**Serum small molecules in mice after cecal ligation and puncture or sham surgery, with or without oral serine (positive-mode LC-MS)**

Mice underwent cecal ligation and puncture (CLP), a surgical model of polymicrobial sepsis in which the cecum is tied off and pierced so gut contents leak into the abdomen, or a sham operation without ligation and puncture. All animals received saline and the antibiotic imipenem/cilastatin. At 6 and 18 hours they were gavaged with water, unlabelled serine or 13C3-labelled serine, and serum was collected at 24 hours. Semi-polar metabolites were measured by reversed-phase LC-MS in positive ion mode.

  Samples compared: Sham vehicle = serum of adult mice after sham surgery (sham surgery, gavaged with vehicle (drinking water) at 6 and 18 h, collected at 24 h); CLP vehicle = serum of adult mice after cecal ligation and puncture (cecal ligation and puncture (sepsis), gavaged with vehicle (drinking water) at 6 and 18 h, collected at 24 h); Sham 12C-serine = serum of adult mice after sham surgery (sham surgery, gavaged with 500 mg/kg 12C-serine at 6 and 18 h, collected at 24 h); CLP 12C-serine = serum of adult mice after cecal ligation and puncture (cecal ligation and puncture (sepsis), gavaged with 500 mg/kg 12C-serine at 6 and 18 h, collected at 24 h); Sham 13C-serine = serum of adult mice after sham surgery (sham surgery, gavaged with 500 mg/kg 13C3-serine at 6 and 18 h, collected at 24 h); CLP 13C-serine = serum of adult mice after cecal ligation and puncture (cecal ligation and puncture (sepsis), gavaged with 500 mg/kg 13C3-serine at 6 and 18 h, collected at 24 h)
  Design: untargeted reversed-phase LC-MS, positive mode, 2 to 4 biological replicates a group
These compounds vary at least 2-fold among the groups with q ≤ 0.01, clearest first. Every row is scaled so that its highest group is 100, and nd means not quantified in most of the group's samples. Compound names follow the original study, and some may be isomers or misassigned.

| compound | Sham vehicle | CLP vehicle | Sham 12C-serine | CLP 12C-serine | Sham 13C-serine | CLP 13C-serine |
| --- | --- | --- | --- | --- | --- | --- |
| Nicotinic acid | 1 | 78 | 2 | 57 | 3 | 100 |
| 1-Methyladenine | <1 | 51 | <1 | 100 | <1 | 90 |
| Urocanic acid | 2 | 72 | 2 | 44 | 5 | 100 |
| delta-Valerolactam | 5 | 23 | 6 | 100 | 15 | 20 |
| N-Acetylglucosamine | 19 | 72 | 20 | 86 | 18 | 100 |
| N-Acetylhistamine | 9 | 47 | 11 | 100 | 12 | 44 |
| Nicotinamide N-oxide | 100 | 8 | 99 | 15 | 33 | 15 |
| Galactosamine | 100 | 9 | 99 | 43 | 50 | 19 |
| N-Acetyltyrosine | 13 | 19 | 12 | 100 | 12 | 23 |
| Homocitrulline | 100 | 48 | 80 | 27 | 72 | 61 |
| Deoxycytidine | 78 | 25 | 77 | 70 | 100 | 37 |
| Methionine | 91 | 42 | 85 | 31 | 100 | 71 |
| N-Acetylornithine | 100 | 45 | 94 | 37 | 76 | 59 |
| Taurine | 53 | 44 | 42 | 100 | 53 | 50 |

Several compounds, including nicotinic acid, 1-methyladenine, urocanic acid and N-acetylhistamine, are low in every sham group and higher in every CLP group whatever the gavage. Nicotinamide N-oxide and galactosamine run the other way and are highest in sham animals. The CLP vehicle group is very small, so its values are less certain than those of the serine-fed groups.